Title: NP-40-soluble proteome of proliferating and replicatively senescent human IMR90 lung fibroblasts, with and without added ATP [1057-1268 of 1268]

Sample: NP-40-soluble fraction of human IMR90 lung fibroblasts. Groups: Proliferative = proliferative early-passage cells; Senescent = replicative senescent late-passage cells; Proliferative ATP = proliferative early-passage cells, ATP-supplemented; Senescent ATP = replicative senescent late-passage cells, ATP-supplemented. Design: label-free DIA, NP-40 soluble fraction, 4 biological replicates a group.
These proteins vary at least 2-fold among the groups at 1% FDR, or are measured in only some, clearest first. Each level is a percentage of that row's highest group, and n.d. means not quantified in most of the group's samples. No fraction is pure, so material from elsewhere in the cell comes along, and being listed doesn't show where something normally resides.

  STK11IP – Serine/threonine-protein kinase 11-interacting protein | Proliferative = 68, Senescent = 100, Proliferative ATP = 50, Senescent ATP = 84
  DAP – Death-associated protein 1 | Proliferative = 35, Senescent = 45, Proliferative ATP = 100, Senescent ATP = 97
  PHETA2 – Sesquipedalian-2 | Proliferative = 100, Senescent = n.d., Proliferative ATP = 95, Senescent ATP = 46
  BDKRB1 – B1 bradykinin receptor | Proliferative = 79, Senescent = 45, Proliferative ATP = 100, Senescent ATP = 54
  TOP1 – DNA topoisomerase 1 | Proliferative = 94, Senescent = 100, Proliferative ATP = 45, Senescent ATP = 44
  PNKD – Probable thioesterase PNKD | Proliferative = 64, Senescent = 50, Proliferative ATP = 100, Senescent ATP = 78
  BCORL1 – BCL-6 corepressor-like protein 1 | Proliferative = 66, Senescent = 33, Proliferative ATP = 100, Senescent ATP = n.d.
  MGST3 – Glutathione S-transferase 3, mitochondrial | Proliferative = 48, Senescent = 62, Proliferative ATP = 67, Senescent ATP = 100
  VSIR – V-type immunoglobulin domain-containing suppressor of T-cell activation | Proliferative = 38, Senescent = 69, Proliferative ATP = 79, Senescent ATP = 100
  COX7B – Cytochrome c oxidase subunit 7B, mitochondrial | Proliferative = 53, Senescent = 47, Proliferative ATP = 100, Senescent ATP = 97
  PLEKHA5 – Pleckstrin homology domain-containing family A member 5 | Proliferative = 47, Senescent = 100, Proliferative ATP = 55, Senescent ATP = 67
  UAP1L1 – UDP-N-acetylhexosamine pyrophosphorylase-like protein 1 | Proliferative = 78, Senescent = 100, Proliferative ATP = 48, Senescent ATP = 69
  MET – Hepatocyte growth factor receptor | Proliferative = 90, Senescent = 45, Proliferative ATP = 100, Senescent ATP = 66
  NUP188 – Nucleoporin NUP188 | Proliferative = 100, Senescent = 75, Proliferative ATP = 68, Senescent ATP = 48
  ARPP19 – cAMP-regulated phosphoprotein 19 | Proliferative = n.d., Senescent = n.d., Proliferative ATP = 100, Senescent ATP = 37
  UBXN8 – UBX domain-containing protein 8 | Proliferative = 100, Senescent = 98, Proliferative ATP = 50, Senescent ATP = 63
  DOK1 – Docking protein 1 | Proliferative = 56, Senescent = 100, Proliferative ATP = 47, Senescent ATP = 85
  DISP2 – Protein dispatched homolog 2 | Proliferative = 42, Senescent = 70, Proliferative ATP = 55, Senescent ATP = 100
  PLCXD1 – PI-PLC X domain-containing protein 1 | Proliferative = 100, Senescent = 85, Proliferative ATP = 34, Senescent ATP = 43
  SYNE3 – Nesprin-3 | Proliferative = 39, Senescent = 100, Proliferative ATP = n.d., Senescent ATP = 77
  NAV1 – Neuron navigator 1 | Proliferative = 45, Senescent = 94, Proliferative ATP = 73, Senescent ATP = 100
  PTOV1 – Prostate tumor-overexpressed gene 1 protein | Proliferative = 100, Senescent = 60, Proliferative ATP = 63, Senescent ATP = 47
  C8orf33 – UPF0488 protein C8orf33 | Proliferative = 68, Senescent = 49, Proliferative ATP = 100, Senescent ATP = 38
  SLC25A20 – Mitochondrial carnitine/acylcarnitine carrier protein | Proliferative = 50, Senescent = 76, Proliferative ATP = 62, Senescent ATP = 100
  RPL36AL – Ribosomal protein eL42-like | Proliferative = 42, Senescent = 51, Proliferative ATP = 71, Senescent ATP = 100
  HELLS – Proliferation-associated SNF2-like protein | Proliferative = 100, Senescent = 47, Proliferative ATP = 85, Senescent ATP = 35
  MEST – Mesoderm-specific transcript homolog protein | Proliferative = 49, Senescent = 58, Proliferative ATP = 80, Senescent ATP = 100
  PAIP2 – Polyadenylate-binding protein-interacting protein 2 | Proliferative = 55, Senescent = 48, Proliferative ATP = 99, Senescent ATP = 100
  PRPF3 – U4/U6 small nuclear ribonucleoprotein Prp3 | Proliferative = 100, Senescent = 73, Proliferative ATP = 63, Senescent ATP = 42
  ANKRD27 – Ankyrin repeat domain-containing protein 27 | Proliferative = 74, Senescent = 100, Proliferative ATP = n.d., Senescent ATP = 41
  GSTM4 – Glutathione S-transferase Mu 4 | Proliferative = 100, Senescent = 98, Proliferative ATP = 46, Senescent ATP = 70
  TENT4B – Terminal nucleotidyltransferase 4B | Proliferative = 52, Senescent = 45, Proliferative ATP = 100, Senescent ATP = 77
  PCBD2 – Pterin-4-alpha-carbinolamine dehydratase 2 | Proliferative = 76, Senescent = 45, Proliferative ATP = 93, Senescent ATP = 100
  GSTM5 – Glutathione S-transferase Mu 5 | Proliferative = 100, Senescent = n.d., Proliferative ATP = 42, Senescent ATP = n.d.
  SPATA18 – Mitochondria-eating protein | Proliferative = 40, Senescent = 100, Proliferative ATP = 45, Senescent ATP = 82
  SAMD9 – Sterile alpha motif domain-containing protein 9 | Proliferative = 59, Senescent = 100, Proliferative ATP = 36, Senescent ATP = 63
  EXTL3 – Exostosin-like 3 | Proliferative = 61, Senescent = 47, Proliferative ATP = 100, Senescent ATP = 73
  MROH1 – Maestro heat-like repeat-containing protein family member 1 | Proliferative = 51, Senescent = 100, Proliferative ATP = 37, Senescent ATP = 65
  GPRIN1 – G protein-regulated inducer of neurite outgrowth 1 | Proliferative = 49, Senescent = 51, Proliferative ATP = 100, Senescent ATP = 73
  MRPL43 – Large ribosomal subunit protein mL43 | Proliferative = 100, Senescent = 77, Proliferative ATP = 47, Senescent ATP = 51
  CCDC9 – Coiled-coil domain-containing protein 9 | Proliferative = 49, Senescent = 54, Proliferative ATP = 100, Senescent ATP = 81
  FHL3 – Four and a half LIM domains protein 3 | Proliferative = 100, Senescent = 85, Proliferative ATP = 58, Senescent ATP = 48
  TRIM65 – E3 ubiquitin-protein ligase TRIM65 | Proliferative = 100, Senescent = 84, Proliferative ATP = 63, Senescent ATP = 44
  ILF3 – Interleukin enhancer-binding factor 3 | Proliferative = 83, Senescent = 100, Proliferative ATP = 51, Senescent ATP = 47
  TRIM44 – Tripartite motif-containing protein 44 | Proliferative = 49, Senescent = 54, Proliferative ATP = 100, Senescent ATP = 81
  MAPKAPK3 – MAP kinase-activated protein kinase 3 | Proliferative = 83, Senescent = 100, Proliferative ATP = 49, Senescent ATP = 56
  CHST3 – Carbohydrate sulfotransferase 3 | Proliferative = 72, Senescent = 50, Proliferative ATP = 100, Senescent ATP = 57
  SMAD2 – Mothers against decapentaplegic homolog 2 | Proliferative = 100, Senescent = 32, Proliferative ATP = n.d., Senescent ATP = 26
  DIS3 – Exosome complex exonuclease RRP44 | Proliferative = 100, Senescent = 79, Proliferative ATP = 66, Senescent ATP = 47
  C15orf40 – UPF0235 protein C15orf40 | Proliferative = 46, Senescent = n.d., Proliferative ATP = 100, Senescent ATP = 95
  APAF1 – Apoptotic protease-activating factor 1 | Proliferative = 100, Senescent = 78, Proliferative ATP = 60, Senescent ATP = 48
  BBS7 – BBSome complex member BBS7 | Proliferative = 53, Senescent = 100, Proliferative ATP = 42, Senescent ATP = 80
  CTR9 – RNA polymerase-associated protein CTR9 homolog | Proliferative = 46, Senescent = 46, Proliferative ATP = 100, Senescent ATP = 67
  PDCD11 – Protein RRP5 homolog | Proliferative = 71, Senescent = 100, Proliferative ATP = 43, Senescent ATP = 81
  SNRNP27 – U4/U6.U5 small nuclear ribonucleoprotein 27 kDa protein | Proliferative = 76, Senescent = 49, Proliferative ATP = 100, Senescent ATP = 65
  URM1 – Ubiquitin-related modifier 1 | Proliferative = 58, Senescent = 45, Proliferative ATP = 100, Senescent ATP = 76
  CHMP4B – Charged multivesicular body protein 4b | Proliferative = 46, Senescent = 64, Proliferative ATP = 100, Senescent ATP = 67
  SKIC2 – Superkiller complex protein 2 | Proliferative = 78, Senescent = 100, Proliferative ATP = 47, Senescent ATP = 63
  GTF3C4 – General transcription factor 3C polypeptide 4 | Proliferative = 100, Senescent = 62, Proliferative ATP = 77, Senescent ATP = 48
  VAMP5 – Vesicle-associated membrane protein 5 | Proliferative = 49, Senescent = 52, Proliferative ATP = 83, Senescent ATP = 100
  TTL – Tubulin--tyrosine ligase | Proliferative = 79, Senescent = 100, Proliferative ATP = 50, Senescent ATP = 52
  RRP15 – RRP15-like protein | Proliferative = 55, Senescent = 45, Proliferative ATP = 100, Senescent ATP = 69
  MRPL42 – Large ribosomal subunit protein mL42 | Proliferative = 100, Senescent = 69, Proliferative ATP = 68, Senescent ATP = 43
  TADA3 – Transcriptional adapter 3 | Proliferative = 52, Senescent = 50, Proliferative ATP = 100, Senescent ATP = 68
  EMP3 – Epithelial membrane protein 3 | Proliferative = 46, Senescent = 37, Proliferative ATP = 100, Senescent ATP = 63
  UPP1 – Uridine phosphorylase 1 | Proliferative = 68, Senescent = 100, Proliferative ATP = 47, Senescent ATP = 62
  NDUFA12 – NADH dehydrogenase [ubiquinone] 1 alpha subcomplex subunit 12 | Proliferative = 51, Senescent = 50, Proliferative ATP = 90, Senescent ATP = 100
  LYRM7 – Complex III assembly factor LYRM7 | Proliferative = 61, Senescent = 49, Proliferative ATP = 100, Senescent ATP = 84
  CWC25 – Pre-mRNA-splicing factor CWC25 homolog | Proliferative = 47, Senescent = n.d., Proliferative ATP = 100, Senescent ATP = 50
  NFYA – Nuclear transcription factor Y subunit alpha | Proliferative = 65, Senescent = 50, Proliferative ATP = 100, Senescent ATP = 56
  POLR3B – DNA-directed RNA polymerase III subunit RPC2 | Proliferative = 100, Senescent = 69, Proliferative ATP = 66, Senescent ATP = 44
  SCAF1 – Splicing factor, arginine/serine-rich 19 | Proliferative = 57, Senescent = 49, Proliferative ATP = 100, Senescent ATP = 74
  EEFSEC – Selenocysteine-specific elongation factor | Proliferative = 100, Senescent = 83, Proliferative ATP = 63, Senescent ATP = 49
  ATP7A – Copper-transporting ATPase 1 | Proliferative = 67, Senescent = 100, Proliferative ATP = 49, Senescent ATP = 64
  ARMCX2 – Armadillo repeat-containing X-linked protein 2 | Proliferative = 41, Senescent = 100, Proliferative ATP = 40, Senescent ATP = 43
  EXD2 – Exonuclease 3'-5' domain-containing protein 2 | Proliferative = 60, Senescent = 100, Proliferative ATP = n.d., Senescent ATP = 39
  PRR3 – Proline-rich protein 3 | Proliferative = 43, Senescent = n.d., Proliferative ATP = 100, Senescent ATP = 43
  ABAT – 4-aminobutyrate aminotransferase, mitochondrial | Proliferative = 56, Senescent = 100, Proliferative ATP = 45, Senescent ATP = 94
  TRMT1 – tRNA (guanine(26)-N(2))-dimethyltransferase | Proliferative = 100, Senescent = 73, Proliferative ATP = 63, Senescent ATP = 47
  DCAF1 – DDB1- and CUL4-associated factor 1 | Proliferative = 86, Senescent = 100, Proliferative ATP = 51, Senescent ATP = 36
  SYF2 – Pre-mRNA-splicing factor SYF2 | Proliferative = 46, Senescent = n.d., Proliferative ATP = 100, Senescent ATP = 55
  WDR13 – WD repeat-containing protein 13 | Proliferative = 87, Senescent = 100, Proliferative ATP = 49, Senescent ATP = 60
  KLHDC10 – Kelch domain-containing protein 10 | Proliferative = 100, Senescent = 76, Proliferative ATP = 65, Senescent ATP = 47
  ULBP3 – UL16-binding protein 3 | Proliferative = 71, Senescent = 37, Proliferative ATP = 100, Senescent ATP = 50
  ORC5 – Origin recognition complex subunit 5 | Proliferative = 100, Senescent = 58, Proliferative ATP = 64, Senescent ATP = 40
  LRCH2 – Leucine-rich repeat and calponin homology domain-containing protein 2 | Proliferative = 80, Senescent = 100, Proliferative ATP = 46, Senescent ATP = 99
  GATAD2B – Transcriptional repressor p66-beta | Proliferative = 100, Senescent = 71, Proliferative ATP = 71, Senescent ATP = 45
  HNRNPL – Heterogeneous nuclear ribonucleoprotein L | Proliferative = 100, Senescent = 80, Proliferative ATP = 71, Senescent ATP = 49
  PJA1 – E3 ubiquitin-protein ligase Praja-1 | Proliferative = 40, Senescent = 44, Proliferative ATP = 100, Senescent ATP = 47
  TMEM161A – Transmembrane protein 161A | Proliferative = 62, Senescent = 100, Proliferative ATP = 38, Senescent ATP = 62
  PNPLA8 – Calcium-independent phospholipase A2-gamma | Proliferative = 79, Senescent = 100, Proliferative ATP = 43, Senescent ATP = 62
  GABARAPL1 – Gamma-aminobutyric acid receptor-associated protein-like 1 | Proliferative = 45, Senescent = 80, Proliferative ATP = 80, Senescent ATP = 100
  NOP9 – Nucleolar protein 9 | Proliferative = 100, Senescent = 75, Proliferative ATP = 68, Senescent ATP = 50
  GTF3C3 – General transcription factor 3C polypeptide 3 | Proliferative = 100, Senescent = 62, Proliferative ATP = 64, Senescent ATP = 47
  LMBRD1 – Lysosomal cobalamin transport escort protein LMBD1 | Proliferative = 49, Senescent = 79, Proliferative ATP = 65, Senescent ATP = 100
  KYAT3 – Kynurenine--oxoglutarate transaminase 3 | Proliferative = 78, Senescent = 100, Proliferative ATP = 47, Senescent ATP = 59
  ATRX – Transcriptional regulator ATRX | Proliferative = 47, Senescent = 66, Proliferative ATP = 64, Senescent ATP = 100
  CBARP – Voltage-dependent calcium channel beta subunit-associated regulatory protein | Proliferative = 49, Senescent = 70, Proliferative ATP = 78, Senescent ATP = 100
  ELOA – Elongin-A | Proliferative = 76, Senescent = 100, Proliferative ATP = 66, Senescent ATP = 44
  NOLC1 – Nucleolar and coiled-body phosphoprotein 1 | Proliferative = 42, Senescent = 55, Proliferative ATP = 100, Senescent ATP = 74
  EXOG – Nuclease EXOG, mitochondrial | Proliferative = 50, Senescent = 68, Proliferative ATP = 69, Senescent ATP = 100
  LIMS2 – LIM and senescent cell antigen-like-containing domain protein 2 | Proliferative = 59, Senescent = 73, Proliferative ATP = 45, Senescent ATP = 100
  WDFY2 – WD repeat and FYVE domain-containing protein 2 | Proliferative = 100, Senescent = 93, Proliferative ATP = 60, Senescent ATP = 46
  DOCK11 – Dedicator of cytokinesis protein 11 | Proliferative = 60, Senescent = 100, Proliferative ATP = 49, Senescent ATP = 70
  NIFK – MKI67 FHA domain-interacting nucleolar phosphoprotein | Proliferative = 47, Senescent = 62, Proliferative ATP = 89, Senescent ATP = 100
  INTS7 – Integrator complex subunit 7 | Proliferative = 100, Senescent = 73, Proliferative ATP = 67, Senescent ATP = 47
  TSC1 – TSC complex subunit 1 | Proliferative = 74, Senescent = 100, Proliferative ATP = 47, Senescent ATP = 70
  YES1 – Tyrosine-protein kinase Yes | Proliferative = 100, Senescent = 74, Proliferative ATP = 39, Senescent ATP = 49
  NXF1 – Nuclear RNA export factor 1 | Proliferative = 100, Senescent = 82, Proliferative ATP = 68, Senescent ATP = 50
  CNOT11 – CCR4-NOT transcription complex subunit 11 | Proliferative = 75, Senescent = 100, Proliferative ATP = 49, Senescent ATP = 65
  EXOC8 – Exocyst complex component 8 | Proliferative = 77, Senescent = 100, Proliferative ATP = 47, Senescent ATP = 64
  CCDC82 – Coiled-coil domain-containing protein 82 | Proliferative = 49, Senescent = 42, Proliferative ATP = 100, Senescent ATP = 65
  PUM3 – Pumilio homolog 3 | Proliferative = 100, Senescent = 88, Proliferative ATP = 67, Senescent ATP = 45
  TUBGCP2 – Gamma-tubulin complex component 2 | Proliferative = 100, Senescent = 83, Proliferative ATP = 67, Senescent ATP = 50
  PPIL2 – RING-type E3 ubiquitin-protein ligase PPIL2 | Proliferative = 100, Senescent = 84, Proliferative ATP = 48, Senescent ATP = 44
  C12orf57 – Protein C10 | Proliferative = 49, Senescent = 46, Proliferative ATP = 100, Senescent ATP = 66
  NFIC – Nuclear factor 1 C-type | Proliferative = 58, Senescent = 47, Proliferative ATP = 100, Senescent ATP = 56
  KRR1 – KRR1 small subunit processome component homolog | Proliferative = 41, Senescent = 74, Proliferative ATP = 88, Senescent ATP = 100
  CDK5RAP1 – Mitochondrial tRNA methylthiotransferase CDK5RAP1 | Proliferative = 100, Senescent = 76, Proliferative ATP = 49, Senescent ATP = 60
  POLR3A – DNA-directed RNA polymerase III subunit RPC1 | Proliferative = 100, Senescent = 79, Proliferative ATP = 76, Senescent ATP = 41
  TBXAS1 – Thromboxane-A synthase | Proliferative = 54, Senescent = 100, Proliferative ATP = 48, Senescent ATP = 88
  ERVK3-1 – Endogenous retrovirus group K3 member 1 | Proliferative = 43, Senescent = n.d., Proliferative ATP = 100, Senescent ATP = 60
  PSTPIP2 – Proline-serine-threonine phosphatase-interacting protein 2 | Proliferative = 49, Senescent = 100, Proliferative ATP = n.d., Senescent ATP = 57
  ZNF326 – DBIRD complex subunit ZNF326 | Proliferative = 100, Senescent = 61, Proliferative ATP = 78, Senescent ATP = 46
  COX7A2L – Cytochrome c oxidase subunit 7A2-like, mitochondrial | Proliferative = 64, Senescent = 48, Proliferative ATP = 100, Senescent ATP = 95
  C6orf136 – Uncharacterized protein C6orf136 | Proliferative = 65, Senescent = 100, Proliferative ATP = 49, Senescent ATP = 91
  CMTM3 – CKLF-like MARVEL transmembrane domain-containing protein 3 | Proliferative = 79, Senescent = 49, Proliferative ATP = 100, Senescent ATP = 71
  TRDMT1 – tRNA (cytosine(38)-C(5))-methyltransferase | Proliferative = 100, Senescent = 57, Proliferative ATP = 67, Senescent ATP = 49
  WDFY3 – WD repeat and FYVE domain-containing protein 3 | Proliferative = 81, Senescent = 100, Proliferative ATP = 47, Senescent ATP = 62
  SMARCAD1 – SWI/SNF-related matrix-associated actin-dependent regulator of chromatin subfamily A containing DEAD/H box 1 | Proliferative = 100, Senescent = 61, Proliferative ATP = 97, Senescent ATP = 49
  PRPS1 – Ribose-phosphate pyrophosphokinase 1 | Proliferative = 79, Senescent = 100, Proliferative ATP = 44, Senescent ATP = 44
  ZFHX4 – Zinc finger homeobox protein 4 | Proliferative = 78, Senescent = n.d., Proliferative ATP = 100, Senescent ATP = 41
  OSBPL5 – Oxysterol-binding protein-related protein 5 | Proliferative = 81, Senescent = 100, Proliferative ATP = 49, Senescent ATP = 64
  PCDHGB5 – Protocadherin gamma-B5 | Proliferative = 40, Senescent = 73, Proliferative ATP = 86, Senescent ATP = 100
  CTF1 – Cardiotrophin-1 | Proliferative = 43, Senescent = 64, Proliferative ATP = 62, Senescent ATP = 100
  ZNHIT6 – Box C/D snoRNA protein 1 | Proliferative = 100, Senescent = 62, Proliferative ATP = 60, Senescent ATP = 50
  UQCC4 – Ubiquinol-cytochrome c reductase complex assembly factor 4 | Proliferative = n.d., Senescent = 42, Proliferative ATP = 100, Senescent ATP = 83
  MT-ND1 – NADH-ubiquinone oxidoreductase chain 1 | Proliferative = 55, Senescent = 47, Proliferative ATP = 74, Senescent ATP = 100
  PCDH18 – Protocadherin-18 | Proliferative = 64, Senescent = 49, Proliferative ATP = 100, Senescent ATP = 66
  FASN – Fatty acid synthase | Proliferative = 100, Senescent = 86, Proliferative ATP = 67, Senescent ATP = 49
  CCDC174 – Coiled-coil domain-containing protein 174 | Proliferative = n.d., Senescent = n.d., Proliferative ATP = 56, Senescent ATP = 100
  SLC39A13 – Zinc transporter ZIP13 | Proliferative = 56, Senescent = 44, Proliferative ATP = 100, Senescent ATP = 92
  ZBTB21 – Zinc finger and BTB domain-containing protein 21 | Proliferative = 96, Senescent = 45, Proliferative ATP = 100, Senescent ATP = 57
  MAPK8 – Mitogen-activated protein kinase 8 | Proliferative = 100, Senescent = 69, Proliferative ATP = 81, Senescent ATP = 47
  MIS12 – Protein MIS12 homolog | Proliferative = 55, Senescent = n.d., Proliferative ATP = 100, Senescent ATP = 49
  SUMO3 – Small ubiquitin-related modifier 3 | Proliferative = 61, Senescent = 49, Proliferative ATP = 100, Senescent ATP = 76
  SNX14 – Sorting nexin-14 | Proliferative = 81, Senescent = 100, Proliferative ATP = 46, Senescent ATP = 56
  ERCC1 – DNA excision repair protein ERCC-1 | Proliferative = 98, Senescent = 86, Proliferative ATP = 100, Senescent ATP = 49
  IRF2 – Interferon regulatory factor 2 | Proliferative = 56, Senescent = n.d., Proliferative ATP = 100, Senescent ATP = 47
  POLE – DNA polymerase epsilon catalytic subunit A | Proliferative = 100, Senescent = 45, Proliferative ATP = 71, Senescent ATP = 50
  S100A16 – Protein S100-A16 | Proliferative = 49, Senescent = 74, Proliferative ATP = 93, Senescent ATP = 100
  PSD3 – PH and SEC7 domain-containing protein 3 | Proliferative = 53, Senescent = 100, Proliferative ATP = 50, Senescent ATP = 75
  HIGD1A – HIG1 domain family member 1A, mitochondrial | Proliferative = 54, Senescent = 50, Proliferative ATP = 100, Senescent ATP = 86
  AK5 – Adenylate kinase isoenzyme 5 | Proliferative = 61, Senescent = 100, Proliferative ATP = 49, Senescent ATP = 80
  MRPL41 – Large ribosomal subunit protein mL41 | Proliferative = 100, Senescent = 77, Proliferative ATP = 57, Senescent ATP = 47
  ACAD8 – Isobutyryl-CoA dehydrogenase, mitochondrial | Proliferative = 71, Senescent = 100, Proliferative ATP = 49, Senescent ATP = 73
  FLVCR1 – Choline/ethanolamine transporter FLVCR1 | Proliferative = 61, Senescent = 48, Proliferative ATP = 100, Senescent ATP = 61
  TMEM9B – Transmembrane protein 9B | Proliferative = 45, Senescent = 65, Proliferative ATP = 67, Senescent ATP = 100
  SELENOO – Protein adenylyltransferase SelO, mitochondrial | Proliferative = 74, Senescent = 100, Proliferative ATP = 44, Senescent ATP = 76
  KATNAL1 – Katanin p60 ATPase-containing subunit A-like 1 | Proliferative = 55, Senescent = 100, Proliferative ATP = 44, Senescent ATP = 80
  CPS1 – Carbamoyl-phosphate synthase [ammonia], mitochondrial | Proliferative = 80, Senescent = 100, Proliferative ATP = 43, Senescent ATP = 43
  TMEM167B – Protein kish-B | Proliferative = 70, Senescent = 50, Proliferative ATP = 100, Senescent ATP = 69
  RDH10 – Retinol dehydrogenase 10 | Proliferative = 47, Senescent = 100, Proliferative ATP = n.d., Senescent ATP = 56
  ALDH5A1 – Succinate-semialdehyde dehydrogenase, mitochondrial | Proliferative = 49, Senescent = 100, Proliferative ATP = n.d., Senescent ATP = 79
  PIK3CD – Phosphatidylinositol 4,5-bisphosphate 3-kinase catalytic subunit delta isoform | Proliferative = 74, Senescent = 100, Proliferative ATP = 44, Senescent ATP = 66
  CLTC – Clathrin heavy chain 1 | Proliferative = 85, Senescent = 100, Proliferative ATP = 48, Senescent ATP = 45
  ABHD6 – Monoacylglycerol lipase ABHD6 | Proliferative = 69, Senescent = 100, Proliferative ATP = 47, Senescent ATP = 59
  BUD13 – BUD13 homolog | Proliferative = n.d., Senescent = n.d., Proliferative ATP = 100, Senescent ATP = 47
  DPY30 – Protein dpy-30 homolog | Proliferative = 49, Senescent = 48, Proliferative ATP = 100, Senescent ATP = 86
  FHIP1B – FHF complex subunit HOOK-interacting protein 1B | Proliferative = 100, Senescent = 88, Proliferative ATP = 44, Senescent ATP = n.d.
  TASOR – Protein TASOR | Proliferative = 97, Senescent = 100, Proliferative ATP = 67, Senescent ATP = 48
  TBC1D24 – TBC1 domain family member 24 | Proliferative = 100, Senescent = 93, Proliferative ATP = 49, Senescent ATP = 76
  ARL6IP6 – ADP-ribosylation factor-like protein 6-interacting protein 6 | Proliferative = 66, Senescent = 46, Proliferative ATP = 100, Senescent ATP = 56
  PYCR2 – Pyrroline-5-carboxylate reductase 2 | Proliferative = 100, Senescent = 83, Proliferative ATP = 66, Senescent ATP = 49
  SKIC3 – Superkiller complex protein 3 | Proliferative = 79, Senescent = 100, Proliferative ATP = 49, Senescent ATP = 58
  PGPEP1 – Pyroglutamyl-peptidase 1 | Proliferative = 46, Senescent = 100, Proliferative ATP = 62, Senescent ATP = 73
  UTP15 – U3 small nucleolar RNA-associated protein 15 homolog | Proliferative = 49, Senescent = 54, Proliferative ATP = 100, Senescent ATP = 92
  FBXO4 – F-box only protein 4 | Proliferative = 77, Senescent = 100, Proliferative ATP = 48, Senescent ATP = 57
  STING1 – Stimulator of interferon genes protein | Proliferative = 100, Senescent = n.d., Proliferative ATP = 48, Senescent ATP = n.d.
  GPATCH8 – G patch domain-containing protein 8 | Proliferative = 49, Senescent = 66, Proliferative ATP = 96, Senescent ATP = 100
  PRKDC – DNA-dependent protein kinase catalytic subunit | Proliferative = 100, Senescent = 81, Proliferative ATP = 65, Senescent ATP = 46
  FBXL12 – F-box/LRR-repeat protein 12 | Proliferative = 100, Senescent = 63, Proliferative ATP = 69, Senescent ATP = 50
  RXRA – Retinoic acid receptor RXR-alpha | Proliferative = 100, Senescent = 58, Proliferative ATP = 61, Senescent ATP = 50
  PUM1 – Pumilio homolog 1 | Proliferative = 100, Senescent = 78, Proliferative ATP = 70, Senescent ATP = 49
  PRMT9 – Protein arginine N-methyltransferase 9 | Proliferative = 59, Senescent = 100, Proliferative ATP = 48, Senescent ATP = 64
  THOC6 – THO complex subunit 6 | Proliferative = 100, Senescent = 71, Proliferative ATP = 65, Senescent ATP = 49
  PLEKHM1 – Pleckstrin homology domain-containing family M member 1 | Proliferative = 100, Senescent = 93, Proliferative ATP = 49, Senescent ATP = 100
  PPP1R11 – E3 ubiquitin-protein ligase PPP1R11 | Proliferative = 69, Senescent = 48, Proliferative ATP = 100, Senescent ATP = 54
  MED16 – Mediator of RNA polymerase II transcription subunit 16 | Proliferative = 100, Senescent = 76, Proliferative ATP = 62, Senescent ATP = 49
  DYNC2H1 – Cytoplasmic dynein 2 heavy chain 1 | Proliferative = 72, Senescent = 100, Proliferative ATP = 50, Senescent ATP = 64
  FBXW8 – F-box/WD repeat-containing protein 8 | Proliferative = 36, Senescent = 100, Proliferative ATP = n.d., Senescent ATP = n.d.
  KRT8 – Keratin, type II cytoskeletal 8 | Proliferative = 73, Senescent = n.d., Proliferative ATP = 100, Senescent ATP = n.d.
  ACAN – Aggrecan core protein | Proliferative = 69, Senescent = n.d., Proliferative ATP = 100, Senescent ATP = n.d.
  ZNF629 – Zinc finger protein 629 | Proliferative = 58, Senescent = 50, Proliferative ATP = 100, Senescent ATP = n.d.
  NRGN – Neurogranin | Proliferative = n.d., Senescent = n.d., Proliferative ATP = 100, Senescent ATP = 72
  RBP1 – Retinol-binding protein 1 | Proliferative = 78, Senescent = n.d., Proliferative ATP = 100, Senescent ATP = n.d.
  MAZ – Myc-associated zinc finger protein | Proliferative = 64, Senescent = n.d., Proliferative ATP = 100, Senescent ATP = n.d.
  TNFRSF11B – Tumor necrosis factor receptor superfamily member 11B | Proliferative = 78, Senescent = n.d., Proliferative ATP = 100, Senescent ATP = n.d.
  SMIM8 – Small integral membrane protein 8 | Proliferative = 74, Senescent = n.d., Proliferative ATP = 100, Senescent ATP = 82
  SEC61G – Protein transport protein Sec61 subunit gamma | Proliferative = n.d., Senescent = n.d., Proliferative ATP = 67, Senescent ATP = 100
  CTSS – Cathepsin S | Proliferative = n.d., Senescent = 74, Proliferative ATP = n.d., Senescent ATP = 100
  CLEC14A – C-type lectin domain family 14 member A | Proliferative = 83, Senescent = n.d., Proliferative ATP = 100, Senescent ATP = n.d.
  MED26 – Mediator of RNA polymerase II transcription subunit 26 | Proliferative = n.d., Senescent = n.d., Proliferative ATP = 100, Senescent ATP = 78
  NOP16 – Nucleolar protein 16 | Proliferative = n.d., Senescent = n.d., Proliferative ATP = 100, Senescent ATP = 82
  WNT16 – Protein Wnt-16 | Proliferative = n.d., Senescent = 86, Proliferative ATP = n.d., Senescent ATP = 100
  GPR37 – Prosaposin receptor GPR37 | Proliferative = n.d., Senescent = 84, Proliferative ATP = 100, Senescent ATP = 91
  RERE – Arginine-glutamic acid dipeptide repeats protein | Proliferative = n.d., Senescent = n.d., Proliferative ATP = 100, Senescent ATP = 84
  CENPM – Centromere protein M | Proliferative = 100, Senescent = n.d., Proliferative ATP = 92, Senescent ATP = n.d.
  TMEM158 – Transmembrane protein 158 | Proliferative = n.d., Senescent = 100, Proliferative ATP = n.d., Senescent ATP = 99
  VPS72 – Vacuolar protein sorting-associated protein 72 homolog | Proliferative = n.d., Senescent = n.d., Proliferative ATP = 100, Senescent ATP = n.d.
  GPR137B – Integral membrane protein GPR137B | Proliferative = n.d., Senescent = n.d., Proliferative ATP = n.d., Senescent ATP = 100
  FAM133B – Protein FAM133B | Proliferative = n.d., Senescent = n.d., Proliferative ATP = 100, Senescent ATP = n.d.